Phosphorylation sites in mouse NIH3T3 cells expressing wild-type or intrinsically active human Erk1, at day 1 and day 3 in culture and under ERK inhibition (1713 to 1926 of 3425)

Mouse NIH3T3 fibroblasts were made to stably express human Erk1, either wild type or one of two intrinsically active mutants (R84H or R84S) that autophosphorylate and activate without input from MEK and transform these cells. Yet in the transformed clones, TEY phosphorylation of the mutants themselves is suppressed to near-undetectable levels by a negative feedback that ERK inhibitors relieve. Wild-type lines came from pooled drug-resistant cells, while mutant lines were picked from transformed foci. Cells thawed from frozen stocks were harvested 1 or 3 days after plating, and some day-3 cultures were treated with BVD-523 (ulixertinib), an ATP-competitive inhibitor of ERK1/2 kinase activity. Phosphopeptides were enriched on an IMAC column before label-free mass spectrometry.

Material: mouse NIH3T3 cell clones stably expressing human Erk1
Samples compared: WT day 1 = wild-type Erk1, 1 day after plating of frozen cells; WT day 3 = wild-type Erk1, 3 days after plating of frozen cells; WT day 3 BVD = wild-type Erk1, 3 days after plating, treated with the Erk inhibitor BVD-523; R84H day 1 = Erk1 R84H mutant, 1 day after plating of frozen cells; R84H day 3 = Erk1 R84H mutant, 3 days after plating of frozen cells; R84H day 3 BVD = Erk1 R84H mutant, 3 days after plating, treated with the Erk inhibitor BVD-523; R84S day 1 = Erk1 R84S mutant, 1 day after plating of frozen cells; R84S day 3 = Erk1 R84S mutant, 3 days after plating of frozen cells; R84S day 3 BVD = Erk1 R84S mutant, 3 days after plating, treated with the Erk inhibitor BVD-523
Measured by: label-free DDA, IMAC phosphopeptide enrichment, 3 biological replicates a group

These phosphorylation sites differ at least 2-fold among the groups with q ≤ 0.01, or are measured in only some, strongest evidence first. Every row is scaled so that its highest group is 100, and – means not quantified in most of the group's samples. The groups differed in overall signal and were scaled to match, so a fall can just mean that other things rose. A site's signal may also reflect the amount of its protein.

gene,site,accession,WT day 1,WT day 3,WT day 3 BVD,R84H day 1,R84H day 3,R84H day 3 BVD,R84S day 1,R84S day 3,R84S day 3 BVD
Tnks1bp1,S429,P58871,73,100,62,64,33,30,70,60,30
Mepce,T188,Q8K3A9,33,33,35,46,50,43,43,100,85
Kif2b,S307,Q8C0N1,100,–,54,74,–,41,–,–,66
Cttnbp2nl,S548,Q99LJ0,67,54,–,66,26,31,100,62,32
Lin9,T96,Q8C735,65,28,–,100,27,22,–,–,25
Dlc1,S129,Q9R0Z9,100,73,46,57,–,28,96,50,31
Ofd1,S791,Q80Z25,86,74,96,100,43,45,62,61,29
Heatr3,T31,Q8BQM4,–,62,100,–,36,24,–,40,34
Ccny,S25,Q8BGU5,73,74,40,100,36,34,70,63,34
Tex2,S265,Q6ZPJ0,67,100,39,49,34,23,86,48,25
Actn4,S160,P57780,78,82,100,45,39,37,69,51,61
Srrm2,S2073,Q8BTI8,93,77,28,80,46,32,100,58,36
Srsf2,S206,Q62093,28,39,78,53,100,100,47,41,91
Rrp1b,S405,Q91YK2,79,53,26,85,29,27,100,57,27
Fam114a1,T197,Q9D281,62,100,82,27,26,25,43,40,29
Mon2,S534,Q80TL7,49,54,100,49,68,83,29,41,48
Cdk11b,S234,P24788,79,100,51,81,30,51,75,71,30
Pprc1,S1059,Q6NZN1,–,–,–,–,–,24,100,–,29
Mta1,S576,Q8K4B0,91,30,35,74,37,33,100,55,32
Tuba1c,S439,P68373,32,39,52,51,73,100,41,61,83
Tex2,S195,Q6ZPJ0,87,100,–,65,–,33,79,97,28
Cdk17,Y203,Q8K0D0,100,22,40,79,41,47,95,58,66
Kdm5a,S1423,Q3UXZ9,75,45,–,100,41,–,99,59,25
Sdc2,S179,P43407,100,55,52,80,46,22,97,40,36
Zc3hav1,S324,Q3UPF5,42,40,73,26,90,100,28,60,83
Gapvd1,S914,Q6PAR5,44,51,–,100,–,19,65,45,48
Apex1,S18,P28352,95,92,66,100,41,37,66,60,33
Jup,S665,Q02257,40,80,93,23,100,–,28,81,34
Maco1,S331,Q7TQE6,100,7,–,94,10,21,23,21,–
Smarca4,S1536 and/or S1541 and/or S1552,Q3TKT4,28,64,–,–,67,81,23,88,100
Nmd3,T433,Q99L48,74,34,38,100,30,36,73,41,40
Acin1,S895,Q9JIX8,100,–,34,30,–,11,–,–,–
Atp6v0a2,S695,P15920,33,42,100,20,71,64,29,47,52
Dsn1,S331,Q9CYC5,83,28,–,100,21,–,75,35,–
Mical3,S1216,Q8CJ19,100,57,39,53,46,36,63,41,34
Cep55,S426,Q8BT07,82,–,–,89,16,–,100,92,43
Myo9b,S1647,Q9QY06,60,100,69,56,51,27,52,54,37
Dusp6,S178,Q9DBB1,–,–,–,100,74,41,24,48,21
Cdk13,T1147,Q69ZA1,79,100,74,94,31,40,85,93,32
Cdk17,S9,Q8K0D0,83,100,46,82,39,45,95,92,29
Nectin3,S465,Q9JLB9,37,100,73,27,59,38,40,82,65
Nop2,S767,Q922K7,99,–,–,89,–,30,100,34,53
Serbp1,S219,Q9CY58,–,–,–,100,–,17,52,–,20
Cdc20,S86,Q9JJ66,100,22,–,70,–,–,80,–,–
Tmsb10,T23,Q6ZWY8,–,89,–,21,100,64,28,86,–
Epb41l1,S782,Q9Z2H5,66,29,29,100,56,67,97,46,59
Srrm2,S2075,Q8BTI8,93,100,55,95,48,62,87,82,40
Nop2,T599,Q922K7,100,–,–,63,23,–,79,–,29
Tmpo,S310,Q61033,–,–,33,–,20,48,–,22,100
Tex264,S271,E9Q137,27,–,49,–,–,78,26,100,62
Phip,S1315,Q8VDD9,40,100,100,31,–,33,42,52,40
Cc2d1b,S455,Q8BRN9,–,67,100,–,85,53,27,67,69
Acin1,S295,Q9JIX8,34,–,–,100,100,60,67,67,46
Stil,S960,Q60988,53,27,–,80,–,–,100,–,–
Vcl,S290,Q64727,68,87,100,33,51,53,38,65,80
Mon2,S204,Q80TL7,100,–,–,64,38,35,59,24,36
Alyref,S237,O08583,32,36,75,50,98,90,–,61,100
Fzr1,S36,Q9R1K5,100,14,–,67,–,–,81,–,–
Dido1,S657,Q8C9B9,95,33,–,96,–,–,100,32,–
Phldb2,S359,Q8K1N2,100,69,–,90,25,25,66,36,26
Wdr20,S432,Q9D5R2,93,100,48,99,48,50,89,94,36
Srrm2,S1340,Q8BTI8,33,30,36,–,97,84,18,68,100
Rab11fip5,S539,Q8R361,–,79,–,–,37,–,–,100,19
Snrnp70,S226,Q62376,69,70,46,100,47,38,96,71,42
Ints1,S1320,Q6P4S8,50,100,70,29,85,79,50,79,65
Ptpn21,S731,Q62136,–,74,29,100,–,–,94,38,–
Ptk2,S840,P34152,100,–,–,–,28,23,61,34,19
Myo1c,S408,Q9WTI7,82,100,70,37,50,53,80,74,96
Limk1,S298,P53668,34,59,69,70,60,41,44,100,92
Wdr44,S264,Q6NVE8,38,86,99,41,100,83,30,71,81
Itpr3,S2669,P70227,100,80,47,97,65,27,74,56,38
Atrip,S97,Q8BMG1,100,57,55,92,34,36,96,59,45
Api5,S469,O35841,60,23,22,72,45,42,100,65,39
Sub1,S92,P11031,70,–,–,78,81,25,100,–,57
Sik2,S587,Q8CFH6,75,73,–,100,40,–,66,67,–
Eef1b,S90,O70251,20,32,42,40,100,80,33,52,–
Tp53bp1,S983,P70399,65,76,100,31,52,39,–,–,46
Hcfc1,S598,Q61191,75,26,–,100,–,–,95,–,29
Znf462,S351,B1AWL2,56,38,–,98,64,48,100,81,25
Kct2,S165,Q8K201,81,60,100,51,32,32,62,36,33
Setd2,S345,E9Q5F9,–,53,–,35,46,45,–,100,22
Larp4,S69,Q8BWW4,60,92,28,63,43,34,100,87,46
Pkm,S37,P52480,28,35,42,41,59,85,59,71,100
Slmap,S469,Q3URD3,100,24,–,–,44,46,79,44,38
Rbbp5,S497,Q8BX09,96,51,37,100,32,34,83,59,38
Cacna1a,S2220,P97445,68,100,–,–,–,–,–,–,23
Eif5b,S191,Q05D44,–,–,82,–,86,56,–,13,100
Nab2,S171,Q61127,78,100,51,59,42,29,89,70,26
Smarca4,S1593,Q3TKT4,27,22,–,–,59,100,27,32,47
Psen1,T370,P49769,74,72,84,23,94,100,67,84,56
Ptpn21,S616,Q62136,96,100,–,93,–,–,83,32,–
Rps3,T242,P62908,26,28,72,100,85,52,28,35,48
Tex2,S269,Q6ZPJ0,96,100,–,–,–,–,46,34,–
Myo9b,S1335,Q9QY06,100,73,69,94,54,39,82,59,39
H2ax,S140,P27661,36,33,74,45,85,100,32,37,73
Ripor1,S748,Q68FE6,48,51,100,55,58,88,38,44,86
Ptdss2,S16,Q9Z1X2,100,46,45,58,22,32,55,52,36
Aarsd1,S88,Q3THG9,96,66,35,72,61,51,100,59,47
Champ1,S309,Q8K327,76,37,–,100,–,–,91,36,–
Zc3h14,S309,Q8BJ05,72,82,100,45,36,31,49,59,44
Ppfibp1,S538,Q8C8U0,100,82,92,71,37,42,64,44,42
Top2a,S4,Q01320,100,–,37,45,25,43,70,33,33
Akap13,S2684,E9Q394,–,100,–,–,–,31,20,–,31
Pdlim5,S137,Q8CI51,83,–,–,57,–,–,100,24,–
Tns2,S941,Q8CGB6,83,88,100,23,65,80,69,61,85
Sec16a,S1028,E9QAT4,84,97,47,100,34,29,87,49,36
Map3k3,S147,Q61084,100,74,–,82,–,–,–,37,27
Cit,S479,P49025,43,48,68,34,81,89,45,80,100
Bacc1,S96,Q9DCT6,71,49,35,100,62,58,94,63,73
Ep400,S735,Q8CHI8,91,33,37,81,53,47,100,48,51
Irf2bp2,S438,E9Q1P8,34,90,41,34,100,44,41,84,86
Sos1,S1164,Q62245,98,100,–,35,40,22,81,60,31
Ddah1,S33,Q9CWS0,94,57,55,77,37,42,100,83,58
Gatad2a,T185,Q8CHY6,88,39,33,100,62,55,93,53,61
Gtf2f1,S224,Q3THK3,–,–,67,–,100,70,–,17,79
Pxn,S126,Q8VI36,50,100,30,52,57,21,65,82,39
Dsn1,S330,Q9CYC5,100,37,21,–,42,36,–,–,–
Ubap2l,S625,Q80X50,100,62,16,–,–,–,87,–,–
Sgpp1,S65,Q9JI99,73,35,39,96,42,38,100,41,39
Mtcl1,S1799 and/or S1801,Q3UHU5,43,22,36,–,100,–,71,63,64
Zhx1,S48,P70121,34,56,–,35,77,100,36,45,80
Lima1,S488,Q9ERG0,99,90,24,91,62,41,100,56,63
Plekhg3,S1129,Q4VAC9,97,–,31,70,57,–,100,–,36
Prrc2b,S806,Q7TPM1,73,–,–,100,–,–,75,25,–
Sox6,S466,P40645,52,100,93,–,30,48,–,31,27
Mtdh,T96,Q80WJ7,77,100,60,45,45,35,73,98,42
Iws1,S187,Q8C1D8,–,16,–,36,29,95,–,–,100
Clasrp,S285,Q8CFC7,50,66,100,–,93,97,65,–,100
Dync1li1,S398,Q8R1Q8,–,–,–,–,–,30,100,–,27
Srrm1,S797,Q52KI8,28,33,100,30,89,85,26,40,86
Itprid2,S465,Q922B9,100,95,–,88,42,–,90,68,26
Ptpn12,S606,P35831,–,32,42,–,100,41,29,23,93
Map3k3,S166,Q61084,100,87,–,96,–,–,77,26,–
Anks1a,S679,P59672,35,64,64,48,100,85,35,80,89
Vim,S299,P20152,42,32,48,62,58,63,100,74,67
Orc6,S206,Q9WUJ8,73,–,21,–,39,–,100,–,44
Znrf2,S18,Q71FD5,96,100,27,91,–,35,80,–,–
Dlgap5,S328,Q8K4R9,100,65,35,96,75,39,92,96,75
Sptbn1,S2137,Q62261,100,38,54,39,26,44,70,37,41
Pcm1,S1280,Q9R0L6,–,100,66,–,36,20,23,70,–
Tcp1,S544,P11983,28,38,58,79,88,100,50,52,78
Klf13,S284,Q9JJZ6,32,48,94,21,78,84,–,58,100
Adcy6,S573,Q01341,59,78,–,–,53,22,100,53,29
Thsd7b,T1289 and/or T1292,Q6P4U0,–,–,51,12,–,100,–,–,38
Mia2,S1131,Q91ZV0,39,–,100,20,–,100,29,–,57
Mtcl1,S1407,Q3UHU5,42,31,–,88,100,83,89,62,71
Dclk1,S742,Q9JLM8,56,59,–,28,51,55,56,62,100
Arhgap31,S1163,A6X8Z5,65,100,72,56,34,33,54,91,–
Ssrp1,S659,Q08943,100,38,47,96,41,57,96,53,48
Junb,S256,P09450,40,100,42,42,66,34,58,78,27
Map3k4,S449,O08648,34,60,–,33,68,100,31,60,88
Srrm1,T834,Q52KI8,32,37,100,31,75,81,27,34,95
Mtus1,S1204,Q5HZI1,100,72,–,76,–,22,70,47,–
Upf1,S1102,Q9EPU0,85,100,57,73,42,38,82,70,46
Nop56,S529,Q9D6Z1,57,78,99,39,97,100,52,79,93
Ctnnb1,S191,Q02248,37,74,100,33,61,91,33,70,53
Mark3,S601,Q03141,100,78,24,–,29,–,91,82,43
Pcm1,S542,Q9R0L6,–,–,43,16,–,100,–,20,80
Myo9a,S1583,Q8C170,100,68,48,–,–,26,96,33,27
Oga,S364,Q9EQQ9,45,63,91,–,99,100,–,77,81
Gpalpp1,S146,Q69ZC8,51,53,100,35,91,91,43,90,93
Rps6ka4,T687,Q9Z2B9,–,–,–,–,–,23,100,–,33
Synpo,S765,Q8CC35,80,79,31,100,33,45,82,45,–
Slc38a10,S441,Q5I012,92,75,100,61,36,35,57,49,34
Mki67,S1152,E9PVX6,100,–,–,42,–,–,–,–,21
Dcaf1,S703,Q80TR8,–,22,–,100,–,–,–,–,–
Srrm1,S725,Q52KI8,91,100,28,–,–,–,78,94,–
Lin54,T280,Q571G4,58,24,–,100,–,–,64,–,–
Prrc2c,S755,Q3TLH4,89,57,63,91,41,43,100,63,28
Pan3,S354,Q640Q5,98,80,31,100,35,48,91,54,24
Fam114a2,S205,Q8VE88,59,58,–,41,27,21,35,100,–
Arhgef2,S931,Q60875,71,100,88,45,34,38,45,58,51
Rabgap1,S987,A2AWA9,55,58,67,31,94,100,30,48,88
Ppp6r2,S289,Q8R3Q2,100,26,38,–,44,57,–,47,50
Dtl,T716,Q3TLR7,100,16,–,69,–,–,52,20,–
Cmss1,S76,Q9CZT6,100,–,–,80,26,32,70,35,45
Lmnb1,S17,P14733,68,28,22,32,20,100,67,49,84
Rbfox2,T65,Q8BP71,100,–,–,–,24,–,81,53,–
Fxr1,S449,Q61584,–,75,28,65,38,24,100,75,36
Sorbs2,S339,Q3UTJ2,100,93,–,–,–,–,17,–,–
Clip1,S194,Q922J3,100,100,57,80,24,26,76,63,52
Psip1,S129,Q99JF8,40,74,66,68,100,100,54,43,86
Zcrb1,S210,Q9CZ96,27,36,45,–,–,85,–,28,100
Kmt2a,S277,P55200,96,37,30,99,55,41,100,58,58
Osbp,S191,Q3B7Z2,32,71,86,25,85,100,45,63,86
Tbc1d4,S595,Q8BYJ6,90,100,–,68,–,–,68,35,–
Thrap3,S268,Q569Z6,61,60,30,100,25,41,67,45,29
Ccs,S267,Q9WU84,48,100,–,43,23,–,45,97,–
Mtcl1,S224,Q3UHU5,–,21,–,100,46,–,–,–,–
Dtl,T515,Q3TLR7,94,–,–,100,–,–,57,54,25
Cavin1,S129,O54724,51,23,–,100,34,31,71,35,27
Sf3a1,S357,Q8K4Z5,39,32,66,53,57,100,35,39,54
Mybbp1a,S1325,Q7TPV4,82,80,26,100,23,59,78,98,30
Nav1,S544,Q8CH77,89,–,–,79,41,42,100,69,30
Add3,T12,Q9QYB5,93,78,37,46,47,39,100,81,60
Prune2,S2093,Q52KR3,40,50,100,32,48,38,31,32,56
Eva1b,T86,Q8K2Y3,30,64,52,32,91,100,42,77,89
Epb41l1,S648,Q9Z2H5,34,30,52,95,63,100,77,60,87
Foxk1,S199,P42128,28,100,82,24,–,66,33,61,58
Smarcc1,S800,P97496,40,62,64,56,100,81,41,73,72
Chd2,S1365,E9PZM4,39,54,–,34,69,100,26,47,61
Ppp2r5b,S47,Q6PD28,22,–,–,–,–,100,28,–,70
Trio,S2674,Q0KL02,95,61,–,100,–,–,100,24,–
Osbpl3,S272,Q9DBS9,54,54,27,96,45,46,100,–,–
Arvcf,T643,P98203,92,100,86,38,45,42,49,58,42
Myo9b,S1396,Q9QY06,42,73,87,55,100,75,33,56,62
Mast2,S817,Q60592,40,50,89,56,72,100,39,61,84
Junb,S248,P09450,21,–,–,–,100,44,72,57,23
Nck1,S96,Q99M51,84,26,–,59,–,–,100,–,–
Arhgap35,S975,Q91YM2,37,39,81,45,87,69,52,78,100
Nucks1,S181,Q80XU3,74,42,39,100,48,48,80,59,50
Epb41l1,T550,Q9Z2H5,59,–,–,87,31,28,100,–,21
Vim,S34,P20152,75,–,25,100,63,80,89,53,65
Dyrk1a,Y321,Q61214,42,66,79,50,82,85,46,56,100